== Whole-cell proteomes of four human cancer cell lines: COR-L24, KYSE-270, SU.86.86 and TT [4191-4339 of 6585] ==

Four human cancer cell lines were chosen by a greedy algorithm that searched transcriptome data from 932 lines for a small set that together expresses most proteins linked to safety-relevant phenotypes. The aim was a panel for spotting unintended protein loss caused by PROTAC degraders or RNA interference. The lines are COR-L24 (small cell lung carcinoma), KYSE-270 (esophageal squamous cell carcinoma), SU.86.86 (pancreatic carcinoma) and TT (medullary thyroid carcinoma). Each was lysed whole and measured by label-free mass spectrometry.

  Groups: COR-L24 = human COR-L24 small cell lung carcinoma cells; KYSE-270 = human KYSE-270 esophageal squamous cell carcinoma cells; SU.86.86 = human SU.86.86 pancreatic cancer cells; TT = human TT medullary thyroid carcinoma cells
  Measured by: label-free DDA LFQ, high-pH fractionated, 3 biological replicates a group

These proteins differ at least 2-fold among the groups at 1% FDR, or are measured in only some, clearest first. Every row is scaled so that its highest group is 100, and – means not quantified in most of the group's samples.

  SAMHD1 Deoxynucleoside triphosphate triphosphohydrolase SAMHD1 [Q9Y3Z3] — COR-L24 = 100, KYSE-270 = 42, SU.86.86 = 84, TT = 41
  GLS2 Glutaminase liver isoform, mitochondrial [Q9UI32] — COR-L24 = 23, KYSE-270 = 74, SU.86.86 = –, TT = 100
  EPN1 Epsin-1 [Q9Y6I3] — COR-L24 = 83, KYSE-270 = 30, SU.86.86 = 53, TT = 100
  SLC27A1 Long-chain fatty acid transport protein 1 [Q6PCB7] — COR-L24 = 59, KYSE-270 = 93, SU.86.86 = 32, TT = 100
  SLC16A10 Monocarboxylate transporter 10 [Q8TF71] — COR-L24 = 96, KYSE-270 = 100, SU.86.86 = –, TT = 26
  RHPN2 Rhophilin-2 [Q8IUC4] — COR-L24 = 26, KYSE-270 = 29, SU.86.86 = 100, TT = 35
  CCPG1 Cell cycle progression protein 1 [Q9ULG6] — COR-L24 = 100, KYSE-270 = 30, SU.86.86 = 72, TT = 66
  ATG2B Autophagy-related protein 2 homolog B [Q96BY7] — COR-L24 = 100, KYSE-270 = 9, SU.86.86 = 29, TT = 23
  BDH2 Dehydrogenase/reductase SDR family member 6 [Q9BUT1] — COR-L24 = 27, KYSE-270 = 55, SU.86.86 = 57, TT = 100
  UBE2G1 Ubiquitin-conjugating enzyme E2 G1 [P62253] — COR-L24 = 100, KYSE-270 = 31, SU.86.86 = 24, TT = 59
  SEC31A Protein transport protein Sec31A [O94979] — COR-L24 = 47, KYSE-270 = 42, SU.86.86 = 65, TT = 100
  TMEM179B Transmembrane protein 179B [Q7Z7N9] — COR-L24 = 52, KYSE-270 = 28, SU.86.86 = 45, TT = 100
  URGCP Up-regulator of cell proliferation [Q8TCY9] — COR-L24 = 36, KYSE-270 = 100, SU.86.86 = 37, TT = 22
  RSL24D1 Probable ribosome biogenesis protein RLP24 [Q9UHA3] — COR-L24 = 23, KYSE-270 = 100, SU.86.86 = 43, TT = 40
  VPS37B Vacuolar protein sorting-associated protein 37B [Q9H9H4] — COR-L24 = 100, KYSE-270 = 91, SU.86.86 = 30, TT = 41
  SLCO3A1 Solute carrier organic anion transporter family member 3A1 [Q9UIG8] — COR-L24 = 32, KYSE-270 = 21, SU.86.86 = 100, TT = –
  NDUFB5 NADH dehydrogenase [ubiquinone] 1 beta subcomplex subunit 5, mitochondrial [O43674] — COR-L24 = 31, KYSE-270 = 63, SU.86.86 = 100, TT = 43
  TASP1 Threonine aspartase 1 [Q9H6P5] — COR-L24 = 22, KYSE-270 = 100, SU.86.86 = 26, TT = 30
  AVL9 Late secretory pathway protein AVL9 homolog [Q8NBF6] — COR-L24 = 77, KYSE-270 = 32, SU.86.86 = 74, TT = 100
  BRD2 Bromodomain-containing protein 2 [P25440] — COR-L24 = 51, KYSE-270 = 97, SU.86.86 = 100, TT = 39
  ACAT1 Acetyl-CoA acetyltransferase, mitochondrial [P24752] — COR-L24 = 42, KYSE-270 = 65, SU.86.86 = 100, TT = 92
  ATPAF1 ATP synthase mitochondrial F1 complex assembly factor 1 [Q5TC12] — COR-L24 = 29, KYSE-270 = 100, SU.86.86 = 67, TT = 39
  TMEM147 BOS complex subunit TMEM147 [Q9BVK8] — COR-L24 = 21, KYSE-270 = 43, SU.86.86 = 100, TT = 58
  TMEM11 Transmembrane protein 11, mitochondrial [P17152] — COR-L24 = 37, KYSE-270 = 100, SU.86.86 = 78, TT = 75
  NDUFB8 NADH dehydrogenase [ubiquinone] 1 beta subcomplex subunit 8, mitochondrial [O95169] — COR-L24 = 25, KYSE-270 = 100, SU.86.86 = 45, TT = 65
  SPICE1 Spindle and centriole-associated protein 1 [Q8N0Z3] — COR-L24 = 100, KYSE-270 = 28, SU.86.86 = 31, TT = 28
  NRP1 Neuropilin-1 [O14786] — COR-L24 = –, KYSE-270 = 34, SU.86.86 = 100, TT = 34
  KDM6B Lysine-specific demethylase 6B [O15054] — COR-L24 = 100, KYSE-270 = 15, SU.86.86 = –, TT = 28
  RAB2A Ras-related protein Rab-2A [P61019] — COR-L24 = 72, KYSE-270 = 37, SU.86.86 = 66, TT = 100
  CCNL2 Cyclin-L2 [Q96S94] — COR-L24 = 16, KYSE-270 = 100, SU.86.86 = 21, TT = 32
  TBC1D9B TBC1 domain family member 9B [Q66K14] — COR-L24 = 100, KYSE-270 = 69, SU.86.86 = 31, TT = 49
  TKT Transketolase [P29401] — COR-L24 = 39, KYSE-270 = 100, SU.86.86 = 89, TT = 69
  KPNB1 Importin subunit beta-1 [Q14974] — COR-L24 = 100, KYSE-270 = 41, SU.86.86 = 47, TT = 48
  ABLIM3 Actin-binding LIM protein 3 [O94929] — COR-L24 = –, KYSE-270 = 22, SU.86.86 = 100, TT = –
  ATRIP ATR-interacting protein [Q8WXE1] — COR-L24 = 100, KYSE-270 = 31, SU.86.86 = 22, TT = 89
  MRPL12 Large ribosomal subunit protein bL12m [P52815] — COR-L24 = 37, KYSE-270 = 100, SU.86.86 = 83, TT = 87
  ACOX3 Peroxisomal acyl-coenzyme A oxidase 3 [O15254] — COR-L24 = 44, KYSE-270 = 30, SU.86.86 = 34, TT = 100
  BPNT2 Golgi-resident adenosine 3',5'-bisphosphate 3'-phosphatase [Q9NX62] — COR-L24 = 37, KYSE-270 = 47, SU.86.86 = 36, TT = 100
  PTPRO Receptor-type tyrosine-protein phosphatase O [Q16827] — COR-L24 = 21, KYSE-270 = –, SU.86.86 = 100, TT = 25
  SERPINB6 Serpin B6 [P35237] — COR-L24 = 27, KYSE-270 = 56, SU.86.86 = 46, TT = 100
  MAP3K11 Mitogen-activated protein kinase kinase kinase 11 [Q16584] — COR-L24 = 10, KYSE-270 = –, SU.86.86 = 14, TT = 100
  TAF3 Transcription initiation factor TFIID subunit 3 [Q5VWG9] — COR-L24 = 100, KYSE-270 = 70, SU.86.86 = 44, TT = 23
  COIL Coilin [P38432] — COR-L24 = 36, KYSE-270 = 100, SU.86.86 = 62, TT = 60
  ISCA1 Iron-sulfur cluster assembly 1 homolog, mitochondrial [Q9BUE6] — COR-L24 = 26, KYSE-270 = 53, SU.86.86 = 29, TT = 100
  TBC1D10A TBC1 domain family member 10A [Q9BXI6] — COR-L24 = 50, KYSE-270 = 42, SU.86.86 = 100, TT = 23
  ZHX1 Zinc fingers and homeoboxes protein 1 [Q9UKY1] — COR-L24 = 26, KYSE-270 = 100, SU.86.86 = –, TT = 73
  TEX264 Testis-expressed protein 264 [Q9Y6I9] — COR-L24 = 53, KYSE-270 = 33, SU.86.86 = 100, TT = 51
  IDE Insulin-degrading enzyme [P14735] — COR-L24 = 86, KYSE-270 = 48, SU.86.86 = 43, TT = 100
  FLYWCH1 FLYWCH-type zinc finger-containing protein 1 [Q4VC44] — COR-L24 = 13, KYSE-270 = 100, SU.86.86 = 30, TT = 61
  LONP1 Lon protease homolog, mitochondrial [P36776] — COR-L24 = 100, KYSE-270 = 49, SU.86.86 = 42, TT = 92
  EPB41L1 Band 4.1-like protein 1 [Q9H4G0] — COR-L24 = 35, KYSE-270 = 100, SU.86.86 = 56, TT = 53
  FOXL2 Forkhead box protein L2 [P58012] — COR-L24 = –, KYSE-270 = 100, SU.86.86 = 18, TT = –
  NDUFA6 NADH dehydrogenase [ubiquinone] 1 alpha subcomplex subunit 6 [P56556] — COR-L24 = 28, KYSE-270 = 73, SU.86.86 = 89, TT = 100
  PTDSS2 Phosphatidylserine synthase 2 [Q9BVG9] — COR-L24 = 52, KYSE-270 = 63, SU.86.86 = 100, TT = 31
  TRIP12 E3 ubiquitin-protein ligase TRIP12 [Q14669] — COR-L24 = 40, KYSE-270 = 42, SU.86.86 = 100, TT = 53
  RBPJ Recombining binding protein suppressor of hairless [Q06330] — COR-L24 = 35, KYSE-270 = 97, SU.86.86 = 100, TT = 68
  DCP1B mRNA-decapping enzyme 1B [Q8IZD4] — COR-L24 = 26, KYSE-270 = 83, SU.86.86 = 32, TT = 100
  AKAP5 A-kinase anchor protein 5 [P24588] — COR-L24 = 100, KYSE-270 = 20, SU.86.86 = –, TT = 10
  HLA-E HLA class I histocompatibility antigen, alpha chain E [P13747] — COR-L24 = 32, KYSE-270 = 100, SU.86.86 = 91, TT = –
  GATAD2B Transcriptional repressor p66-beta [Q8WXI9] — COR-L24 = 50, KYSE-270 = 100, SU.86.86 = 40, TT = 67
  PRPF19 Pre-mRNA-processing factor 19 [Q9UMS4] — COR-L24 = 100, KYSE-270 = 94, SU.86.86 = 70, TT = 37
  NUMA1 Nuclear mitotic apparatus protein 1 [Q14980] — COR-L24 = 57, KYSE-270 = 52, SU.86.86 = 47, TT = 100
  MTMR1 Phosphatidylinositol-3-phosphate phosphatase MTMR1 [Q13613] — COR-L24 = 56, KYSE-270 = 24, SU.86.86 = 43, TT = 100
  UBR4 E3 ubiquitin-protein ligase UBR4 [Q5T4S7] — COR-L24 = 100, KYSE-270 = 46, SU.86.86 = 60, TT = 78
  TAF2 Transcription initiation factor TFIID subunit 2 [Q6P1X5] — COR-L24 = 69, KYSE-270 = 100, SU.86.86 = 50, TT = 32
  RPRD1B Regulation of nuclear pre-mRNA domain-containing protein 1B [Q9NQG5] — COR-L24 = 100, KYSE-270 = 51, SU.86.86 = 81, TT = 41
  PLBD1 Phospholipase B-like 1 [Q6P4A8] — COR-L24 = 13, KYSE-270 = 46, SU.86.86 = 100, TT = 26
  COX7A2 Cytochrome c oxidase subunit 7A2, mitochondrial [P14406] — COR-L24 = 25, KYSE-270 = 100, SU.86.86 = 56, TT = 30
  KYAT3 Kynurenine--oxoglutarate transaminase 3 [Q6YP21] — COR-L24 = 100, KYSE-270 = 34, SU.86.86 = 62, TT = 49
  YTHDC2 3'-5' RNA helicase YTHDC2 [Q9H6S0] — COR-L24 = 100, KYSE-270 = 61, SU.86.86 = 35, TT = 25
  SLC25A12 Electrogenic aspartate/glutamate antiporter SLC25A12, mitochondrial [O75746] — COR-L24 = 38, KYSE-270 = 53, SU.86.86 = 60, TT = 100
  ALYREF THO complex subunit 4 [Q86V81] — COR-L24 = 83, KYSE-270 = 87, SU.86.86 = 100, TT = 33
  METTL1 tRNA (guanine-N(7)-)-methyltransferase [Q9UBP6] — COR-L24 = 41, KYSE-270 = 100, SU.86.86 = 26, TT = 18
  ALAD Delta-aminolevulinic acid dehydratase [P13716] — COR-L24 = 100, KYSE-270 = 19, SU.86.86 = –, TT = 69
  OXNAD1 Oxidoreductase NAD-binding domain-containing protein 1 [Q96HP4] — COR-L24 = 20, KYSE-270 = 100, SU.86.86 = 52, TT = 32
  PDS5B Sister chromatid cohesion protein PDS5 homolog B [Q9NTI5] — COR-L24 = 44, KYSE-270 = 100, SU.86.86 = 45, TT = 66
  NECAP1 Adaptin ear-binding coat-associated protein 1 [Q8NC96] — COR-L24 = 49, KYSE-270 = 13, SU.86.86 = 19, TT = 100
  ZNF592 Zinc finger protein 592 [Q92610] — COR-L24 = 25, KYSE-270 = 48, SU.86.86 = 100, TT = 22
  STRIP1 Striatin-interacting protein 1 [Q5VSL9] — COR-L24 = 100, KYSE-270 = 35, SU.86.86 = 49, TT = 58
  LRRC8B Volume-regulated anion channel subunit LRRC8B [Q6P9F7] — COR-L24 = 100, KYSE-270 = 50, SU.86.86 = 31, TT = –
  FGF12/FGF14 Fibroblast growth factor 12 [P61328] — COR-L24 = 4, KYSE-270 = 100, SU.86.86 = –, TT = 27
  PNISR Arginine/serine-rich protein PNISR [Q8TF01] — COR-L24 = 82, KYSE-270 = 100, SU.86.86 = 64, TT = 32
  KANSL2 KAT8 regulatory NSL complex subunit 2 [Q9H9L4] — COR-L24 = 78, KYSE-270 = 100, SU.86.86 = 17, TT = 72
  BORCS6 BLOC-1-related complex subunit 6 [Q96GS4] — COR-L24 = 83, KYSE-270 = 43, SU.86.86 = 30, TT = 100
  ATP6V1D V-type proton ATPase subunit D [Q9Y5K8] — COR-L24 = 100, KYSE-270 = 33, SU.86.86 = 36, TT = 92
  TM9SF1 Transmembrane 9 superfamily member 1 [O15321] — COR-L24 = 71, KYSE-270 = 38, SU.86.86 = 97, TT = 100
  PREPL Prolyl endopeptidase-like [Q4J6C6] — COR-L24 = 24, KYSE-270 = 30, SU.86.86 = 33, TT = 100
  PRSS2/PRSS3P2 Trypsin-2 [P07478] — COR-L24 = 100, KYSE-270 = –, SU.86.86 = 22, TT = –
  ZDHHC13 Palmitoyltransferase ZDHHC13 [Q8IUH4] — COR-L24 = 100, KYSE-270 = 40, SU.86.86 = 96, TT = 33
  VMA22 Vacuolar ATPase assembly protein VMA22 [Q96NT0] — COR-L24 = 95, KYSE-270 = 100, SU.86.86 = 78, TT = 32
  RMDN3 Regulator of microtubule dynamics protein 3 [Q96TC7] — COR-L24 = 29, KYSE-270 = 44, SU.86.86 = 100, TT = 51
  ARID3B AT-rich interactive domain-containing protein 3B [Q8IVW6] — COR-L24 = 100, KYSE-270 = 80, SU.86.86 = 37, TT = 25
  ZNF830 Zinc finger protein 830 [Q96NB3] — COR-L24 = 100, KYSE-270 = 90, SU.86.86 = 37, TT = 43
  SLC35A4 SLC35A4 upstream open reading frame protein [L0R6Q1] — COR-L24 = 46, KYSE-270 = 44, SU.86.86 = 28, TT = 100
  SENP5 Sentrin-specific protease 5 [Q96HI0] — COR-L24 = 21, KYSE-270 = 100, SU.86.86 = 48, TT = 28
  GPN1 GPN-loop GTPase 1 [Q9HCN4] — COR-L24 = 32, KYSE-270 = 100, SU.86.86 = 42, TT = 94
  LONRF2 LON peptidase N-terminal domain and RING finger protein 2 [Q1L5Z9] — COR-L24 = 100, KYSE-270 = 22, SU.86.86 = 11, TT = 35
  CIAPIN1 Anamorsin [Q6FI81] — COR-L24 = 36, KYSE-270 = 51, SU.86.86 = 40, TT = 100
  PSD PH and SEC7 domain-containing protein 1 [A5PKW4] — COR-L24 = –, KYSE-270 = –, SU.86.86 = 23, TT = 100
  GGA3 ADP-ribosylation factor-binding protein GGA3 [Q9NZ52] — COR-L24 = 84, KYSE-270 = 88, SU.86.86 = 24, TT = 100
  CDYL2 Chromodomain Y-like protein 2 [Q8N8U2] — COR-L24 = 100, KYSE-270 = 48, SU.86.86 = 16, TT = 55
  MAP3K4 Mitogen-activated protein kinase kinase kinase 4 [Q9Y6R4] — COR-L24 = 100, KYSE-270 = 51, SU.86.86 = 19, TT = 54
  CDK18 Cyclin-dependent kinase 18 [Q07002] — COR-L24 = 45, KYSE-270 = 37, SU.86.86 = 20, TT = 100
  TRAF2 TNF receptor-associated factor 2 [Q12933] — COR-L24 = 80, KYSE-270 = 100, SU.86.86 = 25, TT = 17
  TRAF3IP2 E3 ubiquitin ligase TRAF3IP2 [O43734] — COR-L24 = –, KYSE-270 = 100, SU.86.86 = 19, TT = 21
  GTF3C5 General transcription factor 3C polypeptide 5 [Q9Y5Q8] — COR-L24 = 41, KYSE-270 = 100, SU.86.86 = 78, TT = 44
  MINPP1 Multiple inositol polyphosphate phosphatase 1 [Q9UNW1] — COR-L24 = 59, KYSE-270 = 64, SU.86.86 = 35, TT = 100
  GSTK1 Glutathione S-transferase kappa 1 [Q9Y2Q3] — COR-L24 = 34, KYSE-270 = 44, SU.86.86 = 66, TT = 100
  DLAT Dihydrolipoyllysine-residue acetyltransferase component of pyruvate dehydrogenase complex, mitochondrial [P10515] — COR-L24 = 42, KYSE-270 = 51, SU.86.86 = 100, TT = 59
  PUDP Pseudouridine-5'-phosphatase [Q08623] — COR-L24 = 25, KYSE-270 = 32, SU.86.86 = 36, TT = 100
  ABCD1 ATP-binding cassette sub-family D member 1 [P33897] — COR-L24 = –, KYSE-270 = 35, SU.86.86 = 100, TT = 45
  RAD50 DNA repair protein RAD50 [Q92878] — COR-L24 = 48, KYSE-270 = 43, SU.86.86 = 100, TT = 48
  TRAPPC12 Trafficking protein particle complex subunit 12 [Q8WVT3] — COR-L24 = 97, KYSE-270 = 46, SU.86.86 = 26, TT = 100
  PRR12 Proline-rich protein 12 [Q9ULL5] — COR-L24 = 22, KYSE-270 = 31, SU.86.86 = 10, TT = 100
  ANAPC16 Anaphase-promoting complex subunit 16 [Q96DE5] — COR-L24 = 70, KYSE-270 = 100, SU.86.86 = 19, TT = 50
  DCTN4 Dynactin subunit 4 [Q9UJW0] — COR-L24 = 100, KYSE-270 = 53, SU.86.86 = 40, TT = 89
  CHD3 Chromodomain-helicase-DNA-binding protein 3 [Q12873] — COR-L24 = 67, KYSE-270 = 100, SU.86.86 = 40, TT = 59
  SOD1 Superoxide dismutase [Cu-Zn] [P00441] — COR-L24 = 86, KYSE-270 = 46, SU.86.86 = 25, TT = 100
  PPP1R3D Protein phosphatase 1 regulatory subunit 3D [O95685] — COR-L24 = 81, KYSE-270 = 89, SU.86.86 = 27, TT = 100
  ACOT4 Peroxisomal succinyl-coenzyme A thioesterase [Q8N9L9] — COR-L24 = –, KYSE-270 = 23, SU.86.86 = 100, TT = –
  PSAP Prosaposin [P07602] — COR-L24 = 99, KYSE-270 = 73, SU.86.86 = 39, TT = 100
  UBXN1 UBX domain-containing protein 1 [Q04323] — COR-L24 = 83, KYSE-270 = 38, SU.86.86 = 49, TT = 100
  DIAPH1 Protein diaphanous homolog 1 [O60610] — COR-L24 = 100, KYSE-270 = 56, SU.86.86 = 71, TT = 41
  TMX1 Thioredoxin-related transmembrane protein 1 [Q9H3N1] — COR-L24 = 39, KYSE-270 = 89, SU.86.86 = 100, TT = 70
  IST1 IST1 homolog [P53990] — COR-L24 = 41, KYSE-270 = 33, SU.86.86 = 33, TT = 100
  AP1AR AP-1 complex-associated regulatory protein [Q63HQ0] — COR-L24 = 36, KYSE-270 = 27, SU.86.86 = 100, TT = 32
  SLC35A3 UDP-N-acetylglucosamine transporter [Q9Y2D2] — COR-L24 = 29, KYSE-270 = 100, SU.86.86 = 26, TT = –
  NSDHL Sterol-4-alpha-carboxylate 3-dehydrogenase, decarboxylating [Q15738] — COR-L24 = 100, KYSE-270 = 79, SU.86.86 = 41, TT = 38
  VPS33B Vacuolar protein sorting-associated protein 33B [Q9H267] — COR-L24 = 100, KYSE-270 = 41, SU.86.86 = 34, TT = 44
  NAA25 N-alpha-acetyltransferase 25, NatB auxiliary subunit [Q14CX7] — COR-L24 = 100, KYSE-270 = 39, SU.86.86 = 58, TT = 78
  WDR5 WD repeat-containing protein 5 [P61964] — COR-L24 = 48, KYSE-270 = 100, SU.86.86 = 98, TT = 39
  TFAM Transcription factor A, mitochondrial [Q00059] — COR-L24 = 41, KYSE-270 = 100, SU.86.86 = 92, TT = 58
  POLD3 DNA polymerase delta subunit 3 [Q15054] — COR-L24 = 84, KYSE-270 = 100, SU.86.86 = 70, TT = 35
  ATP11C Phospholipid-transporting ATPase IG [Q8NB49] — COR-L24 = 100, KYSE-270 = 59, SU.86.86 = 35, TT = 77
  CLTC Clathrin heavy chain 1 [Q00610] — COR-L24 = 79, KYSE-270 = 46, SU.86.86 = 100, TT = 94
  CYB5R3 NADH-cytochrome b5 reductase 3 [P00387] — COR-L24 = 73, KYSE-270 = 36, SU.86.86 = 100, TT = 84
  MRPL27 Large ribosomal subunit protein bL27m [Q9P0M9] — COR-L24 = 22, KYSE-270 = 79, SU.86.86 = 74, TT = 100
  PDCD5 Programmed cell death protein 5 [O14737] — COR-L24 = 100, KYSE-270 = 42, SU.86.86 = 46, TT = 56
  MR1 Major histocompatibility complex class I-related protein 1 [Q95460] — COR-L24 = 27, KYSE-270 = 100, SU.86.86 = 35, TT = 97
  ATP6V0D1 V-type proton ATPase subunit d 1 [P61421] — COR-L24 = 100, KYSE-270 = 57, SU.86.86 = 96, TT = 39
  LUC7L2 Putative RNA-binding protein Luc7-like 2 [Q9Y383] — COR-L24 = 100, KYSE-270 = 37, SU.86.86 = 63, TT = 80
  NUP160 Nuclear pore complex protein Nup160 [Q12769] — COR-L24 = 55, KYSE-270 = 100, SU.86.86 = 91, TT = 42
  PPP1R10 Serine/threonine-protein phosphatase 1 regulatory subunit 10 [Q96QC0] — COR-L24 = 41, KYSE-270 = 90, SU.86.86 = 100, TT = 50
  C2orf72 Uncharacterized protein C2orf72 [A6NCS6] — COR-L24 = 18, KYSE-270 = 29, SU.86.86 = 100, TT = 64
  MAGI1 Membrane-associated guanylate kinase, WW and PDZ domain-containing protein 1 [Q96QZ7] — COR-L24 = 100, KYSE-270 = 12, SU.86.86 = 74, TT = 73
  NSD2 Histone-lysine N-methyltransferase NSD2 [O96028] — COR-L24 = 33, KYSE-270 = 62, SU.86.86 = 100, TT = 60
  MRPL24 Large ribosomal subunit protein uL24m [Q96A35] — COR-L24 = 25, KYSE-270 = 100, SU.86.86 = 97, TT = 90
  TOMM40 Mitochondrial import receptor subunit TOM40 homolog [O96008] — COR-L24 = 35, KYSE-270 = 100, SU.86.86 = 75, TT = 49
  LYPLA1 Acyl-protein thioesterase 1 [O75608] — COR-L24 = 38, KYSE-270 = 48, SU.86.86 = 33, TT = 100